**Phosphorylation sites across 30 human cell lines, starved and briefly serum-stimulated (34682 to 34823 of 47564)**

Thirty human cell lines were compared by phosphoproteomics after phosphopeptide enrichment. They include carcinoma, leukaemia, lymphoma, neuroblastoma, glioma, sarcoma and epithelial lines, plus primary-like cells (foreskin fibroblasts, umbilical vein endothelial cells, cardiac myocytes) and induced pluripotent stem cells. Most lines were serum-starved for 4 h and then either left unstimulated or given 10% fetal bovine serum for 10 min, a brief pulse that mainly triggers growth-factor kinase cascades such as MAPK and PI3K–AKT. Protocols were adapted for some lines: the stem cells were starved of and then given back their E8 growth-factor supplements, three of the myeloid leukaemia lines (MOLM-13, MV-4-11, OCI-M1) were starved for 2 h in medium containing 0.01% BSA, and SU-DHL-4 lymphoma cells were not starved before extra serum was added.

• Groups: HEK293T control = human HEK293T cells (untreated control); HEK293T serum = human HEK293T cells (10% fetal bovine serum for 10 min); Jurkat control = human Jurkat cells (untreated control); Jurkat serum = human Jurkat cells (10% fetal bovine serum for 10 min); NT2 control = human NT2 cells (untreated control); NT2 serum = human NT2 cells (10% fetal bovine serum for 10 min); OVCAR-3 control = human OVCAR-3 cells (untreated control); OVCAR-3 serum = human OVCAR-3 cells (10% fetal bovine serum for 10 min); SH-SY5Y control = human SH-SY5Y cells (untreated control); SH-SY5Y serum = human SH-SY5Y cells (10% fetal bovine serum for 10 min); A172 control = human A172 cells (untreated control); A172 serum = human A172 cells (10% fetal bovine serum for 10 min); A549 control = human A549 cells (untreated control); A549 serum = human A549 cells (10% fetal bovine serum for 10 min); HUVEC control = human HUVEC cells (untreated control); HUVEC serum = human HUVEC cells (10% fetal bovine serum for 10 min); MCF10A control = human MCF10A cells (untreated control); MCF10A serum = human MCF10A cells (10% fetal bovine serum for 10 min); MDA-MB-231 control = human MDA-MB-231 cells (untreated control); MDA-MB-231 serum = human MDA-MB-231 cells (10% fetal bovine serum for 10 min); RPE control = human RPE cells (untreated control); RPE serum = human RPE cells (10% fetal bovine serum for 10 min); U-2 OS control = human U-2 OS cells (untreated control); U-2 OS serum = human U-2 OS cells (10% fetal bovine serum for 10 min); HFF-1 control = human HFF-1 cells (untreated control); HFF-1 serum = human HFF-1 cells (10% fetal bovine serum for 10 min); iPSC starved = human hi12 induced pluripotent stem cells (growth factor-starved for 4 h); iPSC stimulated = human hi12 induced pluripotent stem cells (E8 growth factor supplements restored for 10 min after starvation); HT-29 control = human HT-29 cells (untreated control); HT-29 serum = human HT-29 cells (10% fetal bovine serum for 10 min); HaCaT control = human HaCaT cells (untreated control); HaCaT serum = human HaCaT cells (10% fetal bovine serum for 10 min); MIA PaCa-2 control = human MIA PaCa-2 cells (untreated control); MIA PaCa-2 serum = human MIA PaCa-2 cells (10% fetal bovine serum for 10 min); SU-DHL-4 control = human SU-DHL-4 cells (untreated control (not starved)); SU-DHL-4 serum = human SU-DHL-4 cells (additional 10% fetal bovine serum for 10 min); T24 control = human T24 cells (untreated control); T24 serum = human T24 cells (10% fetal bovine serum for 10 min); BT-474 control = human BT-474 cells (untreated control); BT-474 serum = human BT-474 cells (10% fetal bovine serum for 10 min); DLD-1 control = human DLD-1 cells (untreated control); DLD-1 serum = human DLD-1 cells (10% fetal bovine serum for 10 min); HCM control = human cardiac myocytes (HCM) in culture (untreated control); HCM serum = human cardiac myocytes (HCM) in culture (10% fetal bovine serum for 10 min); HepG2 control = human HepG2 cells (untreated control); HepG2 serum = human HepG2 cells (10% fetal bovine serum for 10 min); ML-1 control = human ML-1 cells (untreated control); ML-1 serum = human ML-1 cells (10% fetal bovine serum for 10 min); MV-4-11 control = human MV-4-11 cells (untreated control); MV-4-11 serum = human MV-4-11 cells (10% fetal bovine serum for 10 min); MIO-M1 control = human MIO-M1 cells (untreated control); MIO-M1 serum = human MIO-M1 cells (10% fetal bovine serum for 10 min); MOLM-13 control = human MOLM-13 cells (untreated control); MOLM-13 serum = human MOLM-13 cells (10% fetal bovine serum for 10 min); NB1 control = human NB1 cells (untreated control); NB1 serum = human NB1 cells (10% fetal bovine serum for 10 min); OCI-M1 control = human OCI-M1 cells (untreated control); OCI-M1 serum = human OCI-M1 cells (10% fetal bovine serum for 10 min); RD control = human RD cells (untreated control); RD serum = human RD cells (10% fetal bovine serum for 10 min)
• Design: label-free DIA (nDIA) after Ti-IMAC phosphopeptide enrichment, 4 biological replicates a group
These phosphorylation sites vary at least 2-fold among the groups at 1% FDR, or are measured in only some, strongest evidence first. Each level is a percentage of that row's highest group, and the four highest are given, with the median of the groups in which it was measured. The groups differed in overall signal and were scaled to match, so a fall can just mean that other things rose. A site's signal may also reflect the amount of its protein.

| Gene | Site | Protein id | Protein | Levels |
| --- | --- | --- | --- | --- |
| MLLT11 | S84 | Q13015 | Protein AF1q | NB1 serum (100), RD control (97), NB1 control (95), RD serum (84), median of 24 (49) |
| NUP93 | S647 | Q8N1F7 | Nuclear pore complex protein Nup93 | SU-DHL-4 control (100), SU-DHL-4 serum (62), HepG2 serum (32), HepG2 control (29), median of 14 (14) |
| SMTN | S576 | P53814 | Smoothelin | MDA-MB-231 serum (100), MDA-MB-231 control (90), U-2 OS control (87), U-2 OS serum (71), median of 8 (52) |
| ZGRF1 | S1049 | Q86YA3 | 5'-3' DNA helicase ZGRF1 | OVCAR-3 control (100), OVCAR-3 serum (39), A549 serum (36), A549 control (18), median of 6 (18) |
| SCAMP3 | Y86 | O14828 | Secretory carrier-associated membrane protein 3 | NB1 control (100), HCM control (74), SH-SY5Y serum (48), SH-SY5Y control (45), median of 18 (19) |
| RAPH1 | Y619 | Q70E73 | Ras-associated and pleckstrin homology domains-containing protein 1 | MIO-M1 serum (100), RD control (98), RD serum (87), MIO-M1 control (86), median of 10 (51) |
| INPP5D | T1108 | Q92835 | Phosphatidylinositol 3,4,5-trisphosphate 5-phosphatase 1 | OCI-M1 serum (100), OCI-M1 control (92), MV-4-11 serum (35), MV-4-11 control (35), median of 14 (13) |
| FOXM1 | S730 | Q08050 | Forkhead box protein M1 | Jurkat control (100), Jurkat serum (93), MV-4-11 control (67), MV-4-11 serum (66), median of 22 (45) |
| ALMS1 | S576 | Q8TCU4 | Centrosome-associated protein ALMS1 | SH-SY5Y serum (100), SH-SY5Y control (40), T24 control (12), T24 serum (3) |
| PHC1 | S895 | P78364 | Polyhomeotic-like protein 1 | NT2 serum (100), NT2 control (82), OCI-M1 serum (7), OCI-M1 control (3) |
| PELI2 | T290 | Q9HAT8 | E3 ubiquitin-protein ligase pellino homolog 2 | OVCAR-3 control (100), HCM control (34), OVCAR-3 serum (33), HUVEC control (18), median of 8 (13) |
| SENP1 | S40 | Q9P0U3 | Sentrin-specific protease 1 | HUVEC serum (100), RD control (57), U-2 OS control (56), MCF10A serum (51), median of 24 (21) |
| SLC4A2 | S461 | P04920 | Anion exchange protein 2 | HEK293T serum (100), T24 control (76), HEK293T control (25), T24 serum (2) |
| SYDE1 | S39 | Q6ZW31 | Rho GTPase-activating protein SYDE1 | A172 control (100), MIO-M1 serum (90), A172 serum (77), MIO-M1 control (53), median of 6 (53) |
| TTBK1 | T344 | Q5TCY1 | Tau-tubulin kinase 1 | NB1 control (100), NB1 serum (62), SH-SY5Y serum (6), SH-SY5Y control (4) |
| SLC4A8 | S246 | Q2Y0W8 | Electroneutral sodium bicarbonate exchanger 1 | SH-SY5Y control (100), NT2 control (66), SU-DHL-4 control (42), NB1 control (35), median of 14 (16) |
| ACTN1 | Y511 | P12814 | Alpha-actinin-1 | HFF-1 control (100), HFF-1 serum (3) |
| DOK2 | Y299 | O60496 | Docking protein 2 | MV-4-11 control (100), MOLM-13 control (67), MV-4-11 serum (53), MOLM-13 serum (28), median of 6 (28) |
| SIPA1L1 | S1151 | O43166 | Signal-induced proliferation-associated 1-like protein 1 | RD control (100), RD serum (89), Jurkat serum (78), HepG2 control (59), median of 12 (19) |
| SH2D3C | S196 | Q8N5H7 | SH2 domain-containing protein 3C | SU-DHL-4 control (100), SU-DHL-4 serum (91), NB1 serum (65), NB1 control (63), median of 12 (48) |
| SH2D2A | S217 | Q9NP31 | SH2 domain-containing protein 2A | Jurkat serum (100), Jurkat control (94), OCI-M1 serum (51), OCI-M1 control (51), median of 10 (26) |
| SRP72 | S524 | O76094 | Signal recognition particle subunit SRP72 | MV-4-11 serum (100), MV-4-11 control (93), MOLM-13 serum (51), Jurkat serum (45), median of 8 (37) |
| KIF27 | S911 | Q86VH2 | Kinesin-like protein KIF27 | MOLM-13 serum (100), RPE serum (78), NT2 control (36), NT2 serum (31), median of 10 (24) |
| RIPOR1 | S1125 | Q6ZS17 | Rho family-interacting cell polarization regulator 1 | MV-4-11 control (100), HCM serum (100), SU-DHL-4 control (74), MV-4-11 serum (72), median of 10 (35) |
| TSC22D1 | S414 | Q15714 | TSC22 domain family protein 1 | MIA PaCa-2 serum (100), HCM serum (83), T24 serum (57), MIA PaCa-2 control (40), median of 10 (12) |
| TRO | S312 | Q12816 | Trophinin | HCM serum (100), U-2 OS serum (50), HCM control (10), U-2 OS control (2) |
| PSMA3 | Y8 | P25788 | Proteasome subunit alpha type-3 | MIA PaCa-2 control (100), A549 control (53), HUVEC serum (42), HUVEC control (30), median of 10 (20) |
| CTNNA1 | Y280 | P35221 | Catenin alpha-1 | HUVEC serum (100), HUVEC control (76), OVCAR-3 serum (74), OVCAR-3 control (60), median of 6 (60) |
| CTNND1 | S11 | O60716 | Catenin delta-1 | RPE serum (100), HUVEC control (87), RPE control (83), HUVEC serum (82), median of 14 (30) |
| HIF1AN | S13 | Q9NWT6 | Hypoxia-inducible factor 1-alpha inhibitor | A172 control (100), A172 serum (71), RD control (11), SU-DHL-4 control (9), median of 6 (9) |
| RAB5B | S205 | P61020 | Ras-related protein Rab-5B | SU-DHL-4 serum (100), T24 control (7), T24 serum (4), SU-DHL-4 control (<1) |
| ACBD5 | S257 | Q5T8D3 | Acyl-CoA-binding domain-containing protein 5 | A549 control (100), MDA-MB-231 control (94), MDA-MB-231 serum (85), A549 serum (72), median of 10 (54) |
| LRRFIP2 | S312 | Q9Y608 | Leucine-rich repeat flightless-interacting protein 2 | MIO-M1 serum (100), MIO-M1 control (<1) |
| GMPR2 | T187 | Q9P2T1 | GMP reductase 2 | HepG2 serum (100), HepG2 control (52), MIO-M1 control (7), MIO-M1 serum (2) |
| STAT5B | S787 | P51692 | Signal transducer and activator of transcription 5B | OCI-M1 serum (100), OCI-M1 control (95), SU-DHL-4 serum (73), MV-4-11 control (46), median of 18 (23) |
| DSC2 | Y853 | Q02487 | Desmocollin-2 | BT-474 control (100), BT-474 serum (71), MCF10A serum (22), OVCAR-3 serum (11), median of 6 (11) |
| CASK | S582 | O14936 | Peripheral plasma membrane protein CASK | HaCaT control (100), NT2 control (81), HaCaT serum (66), SH-SY5Y control (49), median of 16 (24) |
| CLOCK | S441 | O15516 | Circadian locomoter output cycles protein kaput | MCF10A serum (100), MCF10A control (98), T24 serum (40), OVCAR-3 serum (23), median of 6 (23) |
| FGD5 | S740 | Q6ZNL6 | FYVE, RhoGEF and PH domain-containing protein 5 | HUVEC serum (100), HUVEC control (49), iPSC stimulated (9), NT2 serum (8), median of 6 (8) |
| HOXB8 | S130 | P17481 | Homeobox protein Hox-B8 | A172 control (100), MIA PaCa-2 serum (93), MIA PaCa-2 control (89), A172 serum (83), median of 12 (31) |
| LARP4 | Y72 | Q71RC2 | La-related protein 4 | OCI-M1 control (100), OCI-M1 serum (54), MOLM-13 control (16), SU-DHL-4 serum (10), median of 6 (10) |
| MTMR6 | S511 | Q9Y217 | Phosphatidylinositol-3,5-bisphosphate 3-phosphatase MTMR6 | MDA-MB-231 serum (100), MDA-MB-231 control (60), NB1 control (35), MCF10A control (31), median of 16 (19) |
| CHRM3 | S292 | P20309 | Muscarinic acetylcholine receptor M3 | RD control (100), RD serum (99), HT-29 control (11), HT-29 serum (5) |
| CLDN16 | S213 | Q9Y5I7 | Claudin-16 | ML-1 control (100), ML-1 serum (88), OVCAR-3 serum (7), OVCAR-3 control (7) |
| MFF | S233 | Q9GZY8 | Mitochondrial fission factor | OVCAR-3 control (100), ML-1 control (97), RD serum (94), A549 serum (91), median of 12 (78) |
| SEC24C | S957 | P53992 | Protein transport protein Sec24C | ML-1 serum (100), ML-1 control (85), RD control (55), MOLM-13 serum (51), median of 20 (28) |
| ACTN1 | S356 | P12814 | Alpha-actinin-1 | HUVEC serum (100), HUVEC control (87), ML-1 serum (2), ML-1 control (1) |
| SCN9A | S513 | Q15858 | Sodium channel protein type 9 subunit alpha | RD control (100), NB1 serum (81), RD serum (77), HFF-1 serum (72), median of 14 (31) |
| ALMS1 | Y2095 | Q8TCU4 | Centrosome-associated protein ALMS1 | HCM serum (100), HCM control (76), SH-SY5Y serum (59), SH-SY5Y control (5) |
| RIN2 | T780 | Q8WYP3 | Ras and Rab interactor 2 | MCF10A serum (100), MDA-MB-231 serum (18), T24 serum (7), ML-1 serum (7), median of 10 (5) |
| S100A14 | T40 | Q9HCY8 | Protein S100-A14 | MCF10A serum (100), MCF10A control (30), HaCaT serum (27), HaCaT control (3) |
| ACOX2 | T465 | Q99424 | Peroxisomal acyl-coenzyme A oxidase 2 | ML-1 control (100), ML-1 serum (52), HCM control (18), HepG2 serum (15), median of 8 (13) |
| USP37 | S301 | Q86T82 | Ubiquitin carboxyl-terminal hydrolase 37 | NB1 serum (100), MOLM-13 control (47), MOLM-13 serum (41), HEK293T serum (40), median of 14 (25) |
| METTL3 | S200 | Q86U44 | N(6)-adenosine-methyltransferase catalytic subunit METTL3 | Jurkat serum (100), Jurkat control (46), MDA-MB-231 serum (42), MDA-MB-231 control (27), median of 8 (14) |
| DOCK11 | S1240 | Q5JSL3 | Dedicator of cytokinesis protein 11 | Jurkat control (100), MV-4-11 serum (66), MIA PaCa-2 control (58), HEK293T serum (41), median of 28 (13) |
| DDX3Y | S604 | O15523 | ATP-dependent RNA helicase DDX3Y | SU-DHL-4 serum (100), SU-DHL-4 control (89), MIO-M1 control (64), MIO-M1 serum (62), median of 14 (29) |
| FAM120A | S1045 | Q9NZB2 | Constitutive coactivator of PPAR-gamma-like protein 1 | Jurkat serum (100), HEK293T serum (80), HEK293T control (6), Jurkat control (1) |
| CHRM3 | T453 | P20309 | Muscarinic acetylcholine receptor M3 | OVCAR-3 control (100), OVCAR-3 serum (65), RD control (41), MIO-M1 control (38), median of 10 (30) |
| USP42 | S1148 | Q9H9J4 | Ubiquitin carboxyl-terminal hydrolase 42 | SU-DHL-4 control (100), NT2 serum (65), SU-DHL-4 serum (52), SH-SY5Y serum (28), median of 12 (21) |
| SMAP2 | S219 | Q8WU79 | Stromal membrane-associated protein 2 | HFF-1 control (100), HCM control (99), RPE control (65), HFF-1 serum (57), median of 60 (25) |
| DOK3 | Y381 | Q7L591 | Docking protein 3 | MV-4-11 control (100), MV-4-11 serum (42), SU-DHL-4 serum (9), SU-DHL-4 control (3) |
| BTN2A2 | S522 | Q8WVV5 | Butyrophilin subfamily 2 member A2 | SU-DHL-4 control (100), SU-DHL-4 serum (99), T24 serum (89), T24 control (85), median of 14 (16) |
| SOD1 | S108 | P00441 | Superoxide dismutase [Cu-Zn] | OCI-M1 serum (100), OCI-M1 control (98), HCM control (88), ML-1 control (52), median of 12 (26) |
| TRMT12 | S82 | Q53H54 | tRNA wybutosine-synthesizing protein 2 homolog | SU-DHL-4 control (100), OCI-M1 control (81), ML-1 serum (67), OCI-M1 serum (50), median of 22 (18) |
| EPB41L2 | S682 | O43491 | Band 4.1-like protein 2 | RD serum (100), U-2 OS control (56), HFF-1 control (55), RD control (45), median of 8 (23) |
| VPS35L | S112 | Q7Z3J2 | VPS35 endosomal protein-sorting factor-like | MOLM-13 serum (100), MOLM-13 control (79), OCI-M1 control (53), OCI-M1 serum (49), median of 6 (49) |
| TRIP10 | T302 | Q15642 | Cdc42-interacting protein 4 | OVCAR-3 control (100), OVCAR-3 serum (86), iPSC stimulated (61), iPSC starved (41), median of 6 (41) |
| PRAG1 | S743 | Q86YV5 | Inactive tyrosine-protein kinase PRAG1 | iPSC starved (100), NT2 serum (72), MDA-MB-231 control (70), NT2 control (65), median of 10 (55) |
| PDCD11 | S1409 | Q14690 | Protein RRP5 homolog | SU-DHL-4 control (100), SU-DHL-4 serum (84), OCI-M1 serum (31), HepG2 serum (10), median of 6 (10) |
| ULK1 | S465 | O75385 | Serine/threonine-protein kinase ULK1 | HFF-1 control (100), A549 control (42), A549 serum (20), HUVEC control (13), median of 10 (7) |
| HLA-C | S353 | P10321 | HLA class I histocompatibility antigen, C alpha chain | ML-1 control (100), MIO-M1 control (57), ML-1 serum (52), MIO-M1 serum (39), median of 6 (39) |
| RBM12B | S292 | Q8IXT5 | RNA-binding protein 12B | OCI-M1 control (100), OCI-M1 serum (82), BT-474 control (42), BT-474 serum (35), median of 12 (16) |
| FLG | S4052 | P20930 | Filaggrin | HaCaT serum (100), HaCaT control (1) |
| FAM83H | S1146 | Q6ZRV2 | Protein FAM83H | HEK293T control (100), HEK293T serum (2) |
| SYN3 | S475 | O14994 | Synapsin-3 | iPSC starved (100), iPSC stimulated (83), MCF10A control (65), HepG2 control (52), median of 8 (48) |
| DYNC1H1 | S4603 | Q14204 | Cytoplasmic dynein 1 heavy chain 1 | MOLM-13 serum (100), MOLM-13 control (50), ML-1 control (29), ML-1 serum (17), median of 6 (17) |
| CEP44 | T346 | Q9C0F1 | Centrosomal protein of 44 kDa | NB1 control (100), NB1 serum (79), SH-SY5Y control (13), SH-SY5Y serum (12) |
| CEP350 | S187 | Q5VT06 | Centrosome-associated protein 350 | NB1 control (100), SH-SY5Y control (53), NB1 serum (49), SH-SY5Y serum (26), median of 6 (26) |
| ORC4 | S10 | O43929 | Origin recognition complex subunit 4 | DLD-1 serum (100), DLD-1 control (75), HT-29 serum (53), HT-29 control (16), median of 10 (13) |
| STAT5A | S210 | P42229 | Signal transducer and activator of transcription 5A | MIO-M1 control (100), SU-DHL-4 control (98), HCM control (87), HCM serum (73), median of 8 (52) |
| ARHGAP6 | S637 | O43182 | Rho GTPase-activating protein 6 | HCM control (100), HCM serum (58), RD control (10), RD serum (5) |
| AFF4 | S212 | Q9UHB7 | AF4/FMR2 family member 4 | MIA PaCa-2 serum (100), MIA PaCa-2 control (94), MIO-M1 control (86), A172 control (85), median of 60 (50) |
| PLPP1 | T271 | O14494 | Phospholipid phosphatase 1 | MIO-M1 control (100), MIO-M1 serum (90), OCI-M1 control (29), OCI-M1 serum (27), median of 24 (11) |
| RALBP1 | S11 | Q15311 | RalA-binding protein 1 | HCM control (100), HT-29 control (93), MDA-MB-231 control (78), OVCAR-3 control (77), median of 58 (35) |
| TMEM179B | S205 | Q7Z7N9 | Transmembrane protein 179B | MIO-M1 control (100), ML-1 control (67), A549 serum (64), OCI-M1 serum (49), median of 12 (35) |
| CACNA1B | S1960 | Q00975 | Voltage-dependent N-type calcium channel subunit alpha-1B | NB1 serum (100), NB1 control (71), RD control (9), RD serum (1) |
| SPTBN1 | S2128 | Q01082 | Spectrin beta chain, non-erythrocytic 1 | NT2 control (100), NT2 serum (81), SH-SY5Y control (77), SH-SY5Y serum (72), median of 28 (34) |
| ARHGAP20 | S46 | Q9P2F6 | Rho GTPase-activating protein 20 | HFF-1 serum (100), HFF-1 control (93), HCM serum (69), HCM control (66), median of 6 (66) |
| PLEC | S3276 | Q15149 | Plectin | ML-1 serum (100), ML-1 control (78), HCM serum (77), HFF-1 serum (71), median of 10 (49) |
| AXL | Y481 | P30530 | Tyrosine-protein kinase receptor UFO | MIA PaCa-2 serum (100), MIA PaCa-2 control (96), RPE serum (28), RPE control (25), median of 6 (25) |
| UBAP2L | T863 | Q14157 | Ubiquitin-associated protein 2-like | HFF-1 serum (100), SU-DHL-4 serum (72), HCM serum (42), BT-474 serum (35), median of 18 (14) |
| SLCO2B1 | S320 | O94956 | Solute carrier organic anion transporter family member 2B1 | HepG2 serum (100), HepG2 control (82), OCI-M1 serum (8), OCI-M1 control (6), median of 6 (6) |
| ARHGEF18 | S965 | Q6ZSZ5 | Rho guanine nucleotide exchange factor 18 | MDA-MB-231 serum (100), MDA-MB-231 control (79), U-2 OS serum (60), MOLM-13 serum (60), median of 12 (19) |
| PWWP3B | S241 | Q5H9M0 | PWWP domain-containing DNA repair factor 3B | HEK293T serum (100), HEK293T control (92), RD serum (50), RD control (39), median of 8 (33) |
| PTRH2 | S62 | Q9Y3E5 | Peptidyl-tRNA hydrolase 2, mitochondrial | OVCAR-3 serum (100), OVCAR-3 control (41), MV-4-11 control (3), OCI-M1 control (3), median of 6 (3) |
| GLI3 | S45 | P10071 | Transcriptional activator GLI3 | RD serum (100), RD control (95), MIO-M1 serum (52), U-2 OS serum (36), median of 12 (26) |
| CEP131 | S525 | Q9UPN4 | Centrosomal protein of 131 kDa | SH-SY5Y serum (100), NT2 serum (76), NB1 control (71), NB1 serum (69), median of 18 (42) |
| MSH6 | S227 | P52701 | DNA mismatch repair protein Msh6 | SU-DHL-4 serum (100), OVCAR-3 serum (98), MIA PaCa-2 control (80), MIA PaCa-2 serum (57), median of 12 (12) |
| PRKAR1A | S101 | P10644 | cAMP-dependent protein kinase type I-alpha regulatory subunit | HFF-1 serum (100), HFF-1 control (37), A172 control (29), RPE serum (29), median of 10 (20) |
| IRS1 | S419 | P35568 | Insulin receptor substrate 1 | U-2 OS control (100), DLD-1 control (69), U-2 OS serum (7), DLD-1 serum (4) |
| TEX2 | S790 | Q8IWB9 | Testis-expressed protein 2 | MIA PaCa-2 serum (100), HUVEC serum (83), MIA PaCa-2 control (78), HUVEC control (49), median of 24 (18) |
| SLC2A12 | S11 | Q8TD20 | Solute carrier family 2, facilitated glucose transporter member 12 | U-2 OS control (100), OVCAR-3 control (62), U-2 OS serum (56), OVCAR-3 serum (30), median of 6 (30) |
| MTHFD1 | T882 | P11586 | C-1-tetrahydrofolate synthase, cytoplasmic | MIA PaCa-2 control (100), MIA PaCa-2 serum (81), DLD-1 control (77), NB1 control (65), median of 12 (41) |
| MSN | S536 | P26038 | Moesin | MV-4-11 serum (100), MV-4-11 control (76), ML-1 serum (63), MIO-M1 control (30), median of 8 (19) |
| NIPBL | S556 | Q6KC79 | Nipped-B-like protein | MIO-M1 serum (100), T24 serum (81), U-2 OS serum (66), MV-4-11 control (60), median of 18 (33) |
| CHD3 | S1215 | Q12873 | Chromodomain-helicase-DNA-binding protein 3 | SU-DHL-4 control (100), SU-DHL-4 serum (25), MOLM-13 control (14), MOLM-13 serum (<1) |
| GPI | S210 | P06744 | Glucose-6-phosphate isomerase | MV-4-11 control (100), HT-29 serum (98), HT-29 control (91), MV-4-11 serum (76), median of 26 (19) |
| CNOT4 | S490 | O95628 | CCR4-NOT transcription complex subunit 4 | OVCAR-3 serum (100), OVCAR-3 control (53), MIO-M1 serum (42), HFF-1 serum (27), median of 10 (8) |
| USP8 | S716 | P40818 | Ubiquitin carboxyl-terminal hydrolase 8 | RD serum (100), RD control (1) |
| SNAPC3 | S79 | Q92966 | snRNA-activating protein complex subunit 3 | NB1 control (100), NB1 serum (91), OCI-M1 serum (65), SU-DHL-4 serum (33), median of 14 (26) |
| PANK2 | S203 | Q9BZ23 | Pantothenate kinase 2, mitochondrial | Jurkat control (100), T24 serum (19), T24 control (10), Jurkat serum (<1) |
| PFN1 | T104 | P07737 | Profilin-1 | MV-4-11 serum (100), MV-4-11 control (56), MOLM-13 serum (10), MOLM-13 control (5) |
| VEZT | S617 | Q9HBM0 | Vezatin | HUVEC serum (100), HCM serum (76), ML-1 serum (58), HUVEC control (45), median of 10 (13) |
| ZNF638 | S628 | Q14966 | Zinc finger protein 638 | HEK293T control (100), HEK293T serum (96), SH-SY5Y serum (79), RD serum (71), median of 30 (43) |
| MINDY1 | S441 | Q8N5J2 | Ubiquitin carboxyl-terminal hydrolase MINDY-1 | MCF10A serum (100), ML-1 serum (97), HEK293T control (81), HEK293T serum (79), median of 18 (41) |
| HECTD1 | S481 | Q9ULT8 | E3 ubiquitin-protein ligase HECTD1 | OCI-M1 control (100), OCI-M1 serum (70), iPSC stimulated (66), iPSC starved (57), median of 16 (31) |
| ELAC2 | S212 | Q9BQ52 | Zinc phosphodiesterase ELAC protein 2 | MIA PaCa-2 control (100), NB1 serum (81), A172 control (76), Jurkat serum (72), median of 10 (48) |
| MFSD8 | S8 | Q8NHS3 | Major facilitator superfamily domain-containing protein 8 | OCI-M1 serum (100), ML-1 serum (98), ML-1 control (73), OCI-M1 control (55), median of 10 (19) |
| JPH4 | T172 | Q96JJ6 | Junctophilin-4 | NB1 control (100), NB1 serum (79), SH-SY5Y serum (67), SH-SY5Y control (5) |
| TNFRSF1A | T406 | P19438 | Tumor necrosis factor receptor superfamily member 1A | HCM serum (100), HCM control (85), HFF-1 serum (81), HFF-1 control (58), median of 22 (31) |
| TEX2 | S794 | Q8IWB9 | Testis-expressed protein 2 | MIA PaCa-2 serum (100), HUVEC serum (83), MIA PaCa-2 control (78), HUVEC control (49), median of 24 (18) |
| ICE2 | S601 | Q659A1 | Little elongation complex subunit 2 | ML-1 control (100), DLD-1 control (80), T24 serum (15), ML-1 serum (4), median of 6 (4) |
| PLEKHG1 | S587 | Q9ULL1 | Pleckstrin homology domain-containing family G member 1 | OVCAR-3 serum (100), SU-DHL-4 serum (79), OVCAR-3 control (61), SU-DHL-4 control (35), median of 6 (35) |
| DIP2A | S253 | Q14689 | Disco-interacting protein 2 homolog A | HCM control (100), HCM serum (42), HT-29 control (27), HT-29 serum (2) |
| FZD3 | S615 | Q9NPG1 | Frizzled-3 | OVCAR-3 control (100), OVCAR-3 serum (99), MIA PaCa-2 control (48), MIA PaCa-2 serum (4) |
| RNASEH2C | S62 | Q8TDP1 | Ribonuclease H2 subunit C | MV-4-11 control (100), MV-4-11 serum (58), Jurkat serum (28), Jurkat control (20), median of 8 (16) |
| NCAPD3 | S1309 | P42695 | Condensin-2 complex subunit D3 | SU-DHL-4 control (100), SU-DHL-4 serum (93), DLD-1 control (76), MV-4-11 control (69), median of 16 (39) |
| SPNS1 | S505 | Q9H2V7 | Protein spinster homolog 1 | ML-1 control (100), HepG2 serum (68), HepG2 control (62), RD control (53), median of 14 (33) |
| CUX1 | T742 | P39880 | Homeobox protein cut-like 1 | SH-SY5Y serum (100), SH-SY5Y control (95), HEK293T serum (57), NB1 serum (51), median of 16 (31) |
| SRRM2 | S1112 | Q9UQ35 | Serine/arginine repetitive matrix protein 2 | Jurkat control (100), Jurkat serum (82), MCF10A control (76), HFF-1 control (70), median of 60 (43) |
| NECTIN1 | Y122 | Q15223 | Nectin-1 | HFF-1 control (100), HFF-1 serum (20), MDA-MB-231 serum (19), MDA-MB-231 control (<1) |
| HMGCR | T355 | P04035 | 3-hydroxy-3-methylglutaryl-coenzyme A reductase | DLD-1 control (100), DLD-1 serum (2) |
| CRYBG1 | S1245 | Q9Y4K1 | Beta/gamma crystallin domain-containing protein 1 | HT-29 control (100), HT-29 serum (13), HCM control (9), DLD-1 control (7), median of 8 (6) |
| CENPF | S1652 | P49454 | Centromere protein F | SH-SY5Y serum (100), OCI-M1 control (92), OCI-M1 serum (85), T24 serum (79), median of 20 (35) |
| MPP1 | S261 | Q00013 | 55 kDa erythrocyte membrane protein | OCI-M1 serum (100), OCI-M1 control (97), HCM control (15), MOLM-13 serum (15), median of 6 (15) |
| NUP214 | S1186 | P35658 | Nuclear pore complex protein Nup214 | OVCAR-3 control (100), OVCAR-3 serum (79), RD control (76), Jurkat control (35), median of 14 (11) |
| SNRPD2 | S9 | P62316 | Small nuclear ribonucleoprotein Sm D2 | HUVEC control (100), MOLM-13 control (100), MOLM-13 serum (92), HepG2 serum (85), median of 36 (50) |
| YTHDF2 | S196 | Q9Y5A9 | YTH domain-containing family protein 2 | NT2 control (100), NT2 serum (68), iPSC starved (52), DLD-1 serum (47), median of 14 (26) |
| MPDZ | T1700 | O75970 | Multiple PDZ domain protein | SH-SY5Y control (100), NT2 control (92), SH-SY5Y serum (89), NT2 serum (83), median of 12 (59) |
| ZNF592 | Y1047 | Q92610 | Zinc finger protein 592 | SU-DHL-4 serum (100), SU-DHL-4 control (53), U-2 OS serum (11), U-2 OS control (2) |
| UBE4B | S148 | O95155 | Ubiquitin conjugation factor E4 B | SU-DHL-4 control (100), SU-DHL-4 serum (<1) |
| CRTC2 | S90 | Q53ET0 | CREB-regulated transcription coactivator 2 | RPE serum (100), MCF10A serum (77), HaCaT serum (51), OVCAR-3 serum (31), median of 10 (16) |